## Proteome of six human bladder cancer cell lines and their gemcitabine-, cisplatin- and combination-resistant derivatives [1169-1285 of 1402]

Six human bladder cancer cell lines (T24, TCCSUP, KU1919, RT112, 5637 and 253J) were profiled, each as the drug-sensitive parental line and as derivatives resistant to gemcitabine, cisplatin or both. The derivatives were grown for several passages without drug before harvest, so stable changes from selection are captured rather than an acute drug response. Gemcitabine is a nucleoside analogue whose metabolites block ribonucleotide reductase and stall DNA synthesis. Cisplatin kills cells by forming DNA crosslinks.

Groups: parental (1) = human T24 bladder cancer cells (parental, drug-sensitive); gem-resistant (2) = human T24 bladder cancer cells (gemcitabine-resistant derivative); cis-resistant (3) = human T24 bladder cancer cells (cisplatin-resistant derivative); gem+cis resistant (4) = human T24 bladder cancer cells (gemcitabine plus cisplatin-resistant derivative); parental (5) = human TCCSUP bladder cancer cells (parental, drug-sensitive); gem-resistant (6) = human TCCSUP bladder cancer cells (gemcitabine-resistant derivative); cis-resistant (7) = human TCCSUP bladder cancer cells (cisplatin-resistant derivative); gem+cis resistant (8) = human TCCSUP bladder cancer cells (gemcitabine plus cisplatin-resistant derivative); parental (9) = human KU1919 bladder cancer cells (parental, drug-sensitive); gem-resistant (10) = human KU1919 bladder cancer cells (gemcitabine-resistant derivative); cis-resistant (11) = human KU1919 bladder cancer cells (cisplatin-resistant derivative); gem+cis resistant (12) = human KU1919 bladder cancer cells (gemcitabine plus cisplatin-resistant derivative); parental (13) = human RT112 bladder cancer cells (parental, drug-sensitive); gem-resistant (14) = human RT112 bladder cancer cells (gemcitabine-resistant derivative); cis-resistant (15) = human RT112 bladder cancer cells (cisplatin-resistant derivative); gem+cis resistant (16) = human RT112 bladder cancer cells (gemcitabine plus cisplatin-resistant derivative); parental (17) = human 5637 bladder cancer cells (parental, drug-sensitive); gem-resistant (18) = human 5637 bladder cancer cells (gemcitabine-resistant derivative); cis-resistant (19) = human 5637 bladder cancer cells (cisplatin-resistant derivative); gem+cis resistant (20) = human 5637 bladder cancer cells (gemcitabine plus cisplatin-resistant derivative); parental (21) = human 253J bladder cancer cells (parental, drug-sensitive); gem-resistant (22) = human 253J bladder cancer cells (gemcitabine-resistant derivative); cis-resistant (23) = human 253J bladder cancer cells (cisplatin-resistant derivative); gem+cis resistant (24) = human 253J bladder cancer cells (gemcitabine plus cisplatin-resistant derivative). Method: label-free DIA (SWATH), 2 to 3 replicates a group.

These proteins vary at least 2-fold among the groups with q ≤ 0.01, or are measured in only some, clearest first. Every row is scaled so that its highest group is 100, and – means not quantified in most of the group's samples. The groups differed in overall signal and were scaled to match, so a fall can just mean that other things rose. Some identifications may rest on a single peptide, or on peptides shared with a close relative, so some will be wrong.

Gene	Description	parental (1)	gem-resistant (2)	cis-resistant (3)	gem+cis resistant (4)	parental (5)	gem-resistant (6)	cis-resistant (7)	gem+cis resistant (8)	parental (9)	gem-resistant (10)	cis-resistant (11)	gem+cis resistant (12)	parental (13)	gem-resistant (14)	cis-resistant (15)	gem+cis resistant (16)	parental (17)	gem-resistant (18)	cis-resistant (19)	gem+cis resistant (20)	parental (21)	gem-resistant (22)	cis-resistant (23)	gem+cis resistant (24)
PPP6C	Serine/threonine-protein phosphatase 6 catalytic subunit	25	36	36	40	32	35	36	42	31	41	41	48	33	35	41	37	56	100	89	–	–	36	36	42
GNAI2	Guanine nucleotide-binding protein G(i) subunit alpha-2	43	57	27	23	41	81	86	70	57	89	59	37	18	19	31	42	23	27	38	50	100	74	63	92
LSM3	U6 snRNA-associated Sm-like protein LSm3	41	31	50	40	46	43	53	48	61	65	63	73	57	79	78	79	38	44	57	71	81	84	100	88
METAP1	Methionine aminopeptidase 1	100	79	82	91	74	21	49	41	52	34	79	34	89	52	84	91	28	62	34	60	29	25	26	31
EMC1	ER membrane protein complex subunit 1	43	38	21	42	91	63	41	56	41	27	28	37	35	40	32	29	21	39	76	100	55	–	19	25
LMAN1	Protein ERGIC-53	96	60	36	46	40	82	–	100	59	50	73	44	86	64	–	–	32	34	19	30	84	58	70	32
HNRNPH3	Heterogeneous nuclear ribonucleoprotein H3	25	16	25	27	22	20	28	19	22	28	25	34	30	25	35	30	72	100	44	42	27	22	45	–
AGL	Glycogen debranching enzyme	46	61	29	33	61	56	38	23	79	69	67	70	45	44	45	37	34	78	66	57	50	–	–	100
RFC4	Replication factor C subunit 4	46	59	100	72	76	53	70	79	80	73	85	70	70	66	73	66	48	48	38	35	59	36	27	49
AK2	Adenylate kinase 2, mitochondrial	62	73	90	75	68	57	61	84	46	61	79	67	41	37	27	33	44	57	79	100	39	55	71	64
AP1M1	AP-1 complex subunit mu-1	83	81	91	100	72	56	79	91	37	53	74	58	40	34	32	25	34	54	43	74	79	67	76	75
AP1M2	AP-1 complex subunit mu-2	–	–	–	–	–	–	–	–	57	88	100	75	71	74	70	66	29	31	44	17	–	–	–	–
EML2	Echinoderm microtubule-associated protein-like 2	59	22	–	27	–	–	–	–	50	62	73	32	100	78	42	39	–	–	90	–	54	75	–	69
COPA	Coatomer subunit alpha	100	99	84	77	96	87	82	92	74	74	87	74	79	81	66	64	44	37	55	59	80	57	43	48
CAND1	Cullin-associated NEDD8-dissociated protein 1	38	47	31	32	53	44	30	31	100	90	62	74	61	58	52	55	38	54	59	52	56	30	33	50
PHAX	Phosphorylated adapter RNA export protein	86	75	84	80	79	100	69	84	85	71	69	79	66	83	80	59	41	24	37	41	58	51	56	70
NCAPG	Condensin complex subunit 3	68	85	59	100	44	48	72	66	41	59	54	68	52	–	85	–	26	59	71	56	31	–	–	18
RPIA	Ribose-5-phosphate isomerase	25	45	64	49	74	21	47	60	38	28	25	21	96	48	48	36	61	97	76	100	90	67	76	84
GCN1	Stalled ribosome sensor GCN1	38	60	27	47	76	63	49	35	83	72	94	70	100	84	57	48	44	68	78	100	79	47	62	56
ESD	S-formylglutathione hydrolase	57	100	88	92	50	39	50	69	51	52	85	36	86	–	45	32	74	65	77	55	56	90	80	88
CTBP2	C-terminal-binding protein 2	16	22	22	27	58	40	72	25	37	60	57	50	78	61	66	100	31	51	26	39	36	38	38	72
FSTL1	Follistatin-related protein 1	43	40	–	18	20	100	48	53	–	–	–	–	–	–	–	–	80	68	46	27	–	–	–	–
RPS19	Small ribosomal subunit protein eS19	66	98	84	78	98	85	96	93	61	50	65	53	37	42	38	37	100	85	74	64	74	86	73	61
PDLIM4	PDZ and LIM domain protein 4	48	42	44	18	–	–	–	–	39	30	50	23	–	–	–	–	25	100	50	52	–	–	–	–
YARS1	Tyrosine--tRNA ligase, cytoplasmic	32	41	42	28	87	100	51	49	58	58	32	38	44	52	55	42	22	30	33	37	23	32	33	26
EIPR1	EARP and GARP complex-interacting protein 1	25	39	26	41	22	–	31	35	57	37	41	58	64	82	100	64	42	52	40	21	29	35	61	53
RPL7A	Large ribosomal subunit protein eL8	83	74	100	72	46	46	85	77	49	37	26	36	44	49	42	42	54	40	45	33	52	52	50	43
PPP4R1	Serine/threonine-protein phosphatase 4 regulatory subunit 1	96	77	67	48	32	55	79	59	75	85	–	34	100	–	44	–	–	–	–	–	–	–	–	–
TKFC	Triokinase/FMN cyclase	45	37	80	25	–	–	–	–	29	24	36	–	27	38	37	–	21	27	20	21	54	100	22	70
HSDL2	Hydroxysteroid dehydrogenase-like protein 2	29	34	25	42	52	49	48	71	94	78	92	100	48	51	51	52	25	72	51	85	69	53	60	38
NCAPD2	Condensin complex subunit 1	82	92	83	100	60	37	70	96	69	78	53	95	59	70	61	60	35	35	51	37	37	–	45	36
CAMK2D	Calcium/calmodulin-dependent protein kinase type II subunit delta	–	–	38	–	18	34	–	–	–	54	34	29	–	–	–	–	–	–	–	–	–	–	–	100
PARD3	Partitioning defective 3 homolog	–	43	–	47	52	81	–	–	–	–	–	–	47	–	–	–	38	44	33	19	51	100	–	100
TCERG1	Transcription elongation regulator 1	80	68	77	52	45	32	26	35	34	61	47	51	66	94	100	72	64	51	48	54	51	49	72	73
PPIB	Peptidyl-prolyl cis-trans isomerase B	81	38	40	45	92	75	80	68	69	100	66	69	49	43	43	42	76	62	37	47	75	76	69	64
CXADR	Coxsackievirus and adenovirus receptor	100	–	–	–	–	–	–	–	25	23	30	44	30	18	20	23	–	–	–	–	–	–	–	–
AP1B1	AP-1 complex subunit beta-1	67	51	55	51	43	47	49	61	61	100	76	88	58	68	50	47	29	21	42	32	44	36	29	38
CPSF6	Cleavage and polyadenylation specificity factor subunit 6	69	68	74	86	82	63	60	67	88	93	92	84	91	93	100	87	47	28	35	33	53	56	78	66
IRF2BP2	Interferon regulatory factor 2-binding protein 2	70	36	29	27	43	49	51	32	56	100	52	49	66	70	86	77	91	44	69	58	52	70	63	58
RTRAF	RNA transcription, translation and transport factor protein	80	98	68	57	28	39	49	43	36	48	61	49	52	42	41	37	78	98	90	100	59	39	36	19
PSME2	Proteasome activator complex subunit 2	42	64	54	76	38	61	76	100	25	39	30	23	42	48	53	35	30	44	58	39	64	49	66	58
NMD3	60S ribosomal export protein NMD3	29	45	71	40	100	57	35	39	53	22	38	24	43	33	45	23	31	–	35	53	35	43	36	19
SRSF11	Serine/arginine-rich splicing factor 11	63	60	54	41	87	45	39	51	46	53	59	49	97	90	93	57	85	100	93	53	42	49	54	47
RTCA	RNA 3'-terminal phosphate cyclase	26	24	29	19	100	99	30	40	61	58	88	64	65	60	37	50	46	79	81	60	33	59	36	33
MRPL49	Large ribosomal subunit protein mL49	32	24	36	31	59	37	42	94	70	19	31	23	68	51	87	89	43	82	55	57	74	99	93	100
GNPDA1	Glucosamine-6-phosphate deaminase 1	52	28	69	45	46	100	44	29	18	28	39	28	28	34	33	41	24	58	40	53	59	77	97	57
MOCS3	Adenylyltransferase and sulfurtransferase MOCS3	53	45	46	55	73	83	27	37	81	77	50	43	100	53	55	–	25	50	36	35	66	57	–	92
QTRT2	Queuine tRNA-ribosyltransferase accessory subunit 2	58	63	52	38	25	24	37	34	85	67	100	47	56	29	48	42	35	60	51	–	71	72	56	69
LMAN2	Vesicular integral-membrane protein VIP36	66	31	29	44	24	63	34	31	42	53	80	70	65	70	61	48	23	26	26	46	100	89	74	68
RAVER1	Ribonucleoprotein PTB-binding 1	95	89	80	91	73	46	68	71	49	69	57	46	45	55	45	37	50	58	39	32	75	63	100	99
SRP72	Signal recognition particle subunit SRP72	49	57	70	63	60	48	48	61	48	25	44	56	70	51	63	51	94	84	84	91	85	82	100	80
CBX1	Chromobox protein homolog 1	67	56	57	75	31	49	76	50	64	56	100	97	48	55	47	58	92	54	45	68	22	38	51	40
SF3B6	Splicing factor 3B subunit 6	37	78	71	91	60	80	64	97	49	44	53	53	65	65	92	84	66	100	53	52	26	33	40	55
MANF	Mesencephalic astrocyte-derived neurotrophic factor	100	43	46	38	25	49	61	72	31	22	29	39	33	27	23	33	69	28	35	35	46	46	42	41
CYB5A	Cytochrome b5	38	36	36	58	–	62	–	44	25	53	20	30	46	26	27	21	29	100	34	27	35	38	38	67
BAIAP2	BAR/IMD domain-containing adapter protein 2	36	38	44	40	–	–	–	–	21	36	20	24	54	44	62	100	37	28	46	24	–	–	–	–
SERBP1	SERPINE1 mRNA-binding protein 1	39	47	62	31	76	42	55	64	100	75	95	66	28	37	43	47	51	23	52	62	57	78	88	64
MYO6	Unconventional myosin-VI	45	49	31	34	100	90	–	–	36	56	67	57	59	59	31	28	50	91	49	26	40	18	36	39
EIF3E	Eukaryotic translation initiation factor 3 subunit E	41	57	58	65	73	48	44	43	73	59	66	63	61	100	70	53	55	50	32	56	29	26	22	31
EFEMP1	EGF-containing fibulin-like extracellular matrix protein 1	65	57	55	77	64	63	–	22	–	–	–	–	–	–	–	–	100	75	61	32	–	–	–	–
EEF1D	Elongation factor 1-delta	54	41	59	40	41	41	43	45	66	71	58	74	57	54	64	80	100	64	76	65	42	52	72	57
PA2G4	Proliferation-associated protein 2G4	26	33	26	26	50	38	35	44	66	54	38	37	42	66	78	100	62	43	53	66	51	57	72	52
ALDH1B1	Aldehyde dehydrogenase X, mitochondrial	–	71	35	50	89	–	61	58	66	–	–	–	–	–	65	50	18	40	20	62	95	72	56	100
UBE4A	Ubiquitin conjugation factor E4 A	31	69	84	67	58	84	85	96	–	31	44	30	100	64	76	74	58	76	81	91	44	62	32	48
PPP2R1A	Serine/threonine-protein phosphatase 2A 65 kDa regulatory subunit A alpha isoform	70	72	83	89	50	79	76	72	78	84	72	92	71	100	84	88	55	29	48	34	57	67	64	68
UFC1	Ubiquitin-fold modifier-conjugating enzyme 1	–	–	–	–	58	40	60	30	34	48	53	42	65	87	58	31	100	99	51	92	57	35	68	62
RRP15	RRP15-like protein	35	38	59	41	74	33	–	68	77	65	62	55	51	41	26	34	90	92	86	100	50	49	30	66
CNN2	Calponin-2	85	100	84	77	79	92	68	49	82	100	95	82	31	27	30	36	96	59	71	64	57	81	49	27
PSMD4	26S proteasome non-ATPase regulatory subunit 4	38	42	54	40	55	51	43	43	35	36	28	33	69	100	89	95	51	45	42	36	28	34	43	35
STAT1	Signal transducer and activator of transcription 1-alpha/beta	50	60	55	46	74	73	45	39	43	38	37	42	64	51	49	45	33	51	61	45	49	72	100	45
LRPAP1	Alpha-2-macroglobulin receptor-associated protein	56	49	42	46	40	58	39	46	46	42	50	92	100	94	29	24	55	45	98	70	54	40	28	45
MSH2	DNA mismatch repair protein Msh2	80	84	76	100	59	65	61	60	58	68	69	83	60	48	57	48	50	30	62	39	48	67	68	63
XPO7	Exportin-7	35	47	–	88	29	47	62	100	33	–	54	53	50	46	77	66	23	20	–	–	42	48	33	44
MTAP	S-methyl-5'-thioadenosine phosphorylase	100	53	80	55	77	41	50	52	–	–	–	–	–	–	–	–	30	29	24	27	–	–	–	–
WDR33	pre-mRNA 3' end processing protein WDR33	47	32	48	72	100	75	92	93	28	24	36	29	41	36	36	47	53	69	56	75	54	59	79	62
EIF3M	Eukaryotic translation initiation factor 3 subunit M	100	73	80	77	62	50	45	32	41	51	65	45	49	48	30	45	33	36	41	60	40	34	25	36
DRG1	Developmentally-regulated GTP-binding protein 1	43	100	91	86	65	42	51	44	60	59	57	62	51	35	65	29	47	30	66	48	29	22	27	67
RCC1	Regulator of chromosome condensation	71	74	78	67	82	47	42	51	100	96	83	83	100	95	57	62	50	59	90	81	40	56	74	40
TJP2	Tight junction protein 2	49	46	71	41	22	26	100	25	59	82	59	91	44	50	39	53	41	48	46	41	40	46	42	43
DNAJB11	DnaJ homolog subfamily B member 11	39	34	58	31	51	58	59	52	39	28	49	32	100	91	79	72	72	40	60	37	74	91	51	56
RPS17	Small ribosomal subunit protein eS17	100	83	47	60	75	46	57	68	73	64	64	48	51	47	38	39	33	25	34	44	48	54	65	55
DDX20	Probable ATP-dependent RNA helicase DDX20	51	61	65	65	50	27	25	47	85	57	42	49	22	25	28	26	52	82	49	59	56	100	51	–
ARFGAP3	ADP-ribosylation factor GTPase-activating protein 3	34	35	33	24	27	41	66	32	42	–	100	31	40	46	28	–	26	35	43	35	79	74	40	51
PRPF19	Pre-mRNA-processing factor 19	45	56	99	59	57	49	49	58	56	37	37	43	51	56	59	60	100	91	57	52	31	32	41	45
LARP4B	La-related protein 4B	66	64	48	48	100	28	40	37	34	45	32	49	59	71	76	92	26	27	32	61	41	–	–	44
PDIA6	Protein disulfide-isomerase A6	40	33	40	37	50	67	44	48	55	59	60	68	57	54	46	46	100	84	71	39	43	79	44	45
ACAD9	Complex I assembly factor ACAD9, mitochondrial	–	100	–	–	–	–	–	–	28	42	20	27	–	–	–	–	–	–	–	–	–	–	–	–
SEPTIN2	Septin-2	61	42	52	40	53	78	55	47	45	60	54	59	100	88	92	86	55	79	75	64	50	42	40	68
KLF5	Krueppel-like factor 5	–	–	–	–	–	–	–	–	–	–	23	–	81	–	63	69	100	80	73	46	–	–	–	–
CASP3	Caspase-3	39	27	33	29	49	–	62	89	46	50	44	–	48	47	61	45	100	88	80	–	90	91	91	88
TPM2	Tropomyosin beta chain	56	46	57	36	61	82	76	55	57	61	93	88	85	100	50	81	73	38	47	46	52	72	57	58
ADH5	Alcohol dehydrogenase class-3	25	27	51	31	48	46	47	40	31	39	46	42	48	44	71	41	100	78	64	79	54	52	56	56
RBM47	RNA-binding protein 47	–	–	–	–	–	–	–	–	–	34	29	36	66	49	46	48	40	53	69	22	41	81	41	100
THRAP3	Thyroid hormone receptor-associated protein 3	71	53	64	46	69	77	54	68	57	75	59	70	74	74	75	55	100	40	68	67	26	43	54	54
GOT1	Aspartate aminotransferase, cytoplasmic	71	34	57	54	66	41	40	45	100	87	69	53	63	58	97	67	33	41	25	63	42	32	37	34
PACS1	Phosphofurin acidic cluster sorting protein 1	–	–	–	–	–	–	–	–	33	36	25	39	77	100	77	60	–	–	–	–	–	–	–	–
PPP1R7	Protein phosphatase 1 regulatory subunit 7	37	32	25	34	34	41	25	27	23	28	45	29	44	33	37	41	27	59	44	47	50	79	100	66
MTHFD1	C-1-tetrahydrofolate synthase, cytoplasmic	86	85	93	88	41	84	86	100	56	80	66	65	61	50	57	49	45	59	62	51	49	60	57	65
ERAP2	Endoplasmic reticulum aminopeptidase 2	–	–	–	–	–	–	–	–	–	–	–	–	21	100	26	–	–	–	–	–	84	37	50	54
CNOT2	CCR4-NOT transcription complex subunit 2	60	69	60	50	61	38	59	56	88	92	61	56	78	79	87	68	100	86	70	59	31	65	53	56
AHCY	Adenosylhomocysteinase	73	70	100	90	48	56	68	46	79	46	53	45	97	95	98	74	69	70	64	51	64	73	76	67
FEN1	Flap endonuclease 1	89	83	78	91	45	34	52	57	98	49	50	53	72	76	100	95	67	59	42	54	46	48	42	51
CHERP	Calcium homeostasis endoplasmic reticulum protein	24	31	38	53	100	37	38	46	44	44	53	47	27	26	23	24	89	82	73	83	42	27	23	65
PDXK	Pyridoxal kinase	22	26	42	37	59	59	54	33	52	99	56	90	84	54	56	44	63	89	63	39	45	100	46	55
MVK	Mevalonate kinase	–	–	–	–	–	–	–	–	67	39	49	22	77	100	26	49	–	–	–	–	69	–	–	–
C1orf122	Uncharacterized protein C1orf122	95	74	85	55	76	27	–	37	71	58	66	55	80	100	65	69	67	75	91	82	50	53	68	55
TIGAR	Fructose-2,6-bisphosphatase TIGAR	63	81	89	63	35	34	33	29	100	90	53	92	44	–	51	–	26	37	62	29	76	–	60	–
U2SURP	U2 snRNP-associated SURP motif-containing protein	30	48	53	49	96	34	28	35	59	43	46	34	61	42	57	54	58	56	93	100	45	30	23	39
TUBGCP2	Gamma-tubulin complex component 2	37	53	32	67	90	95	100	95	32	53	74	26	49	65	59	51	26	39	39	54	58	–	–	55
GSDMD	Gasdermin-D	–	–	–	–	–	84	100	76	–	–	–	–	37	28	27	32	38	42	–	46	43	30	37	–
FUBP3	Far upstream element-binding protein 3	42	48	38	49	80	64	85	100	48	64	67	66	61	49	64	65	87	49	50	52	54	50	67	57
ZNF207	BUB3-interacting and GLEBS motif-containing protein ZNF207	100	30	34	31	74	51	54	53	69	63	56	56	33	39	51	35	92	72	75	63	57	45	75	63
HARS1	Histidine--tRNA ligase, cytoplasmic	100	38	50	51	77	71	58	61	79	45	57	53	51	39	52	51	39	45	39	42	50	34	53	44
TKT	Transketolase	42	69	54	41	32	65	49	32	77	43	63	57	86	76	82	100	70	56	54	62	42	51	63	63
ATP6V0D1	V-type proton ATPase subunit d 1	88	73	63	100	78	89	52	47	41	60	67	64	64	53	38	31	23	50	38	37	59	45	35	60
ADNP	Activity-dependent neuroprotector homeobox protein	55	37	47	38	47	36	24	–	90	37	60	39	54	–	70	41	100	85	58	53	28	28	33	29
UBR4	E3 ubiquitin-protein ligase UBR4	60	88	55	72	97	85	47	50	67	99	100	99	82	66	66	66	33	67	49	67	84	55	99	67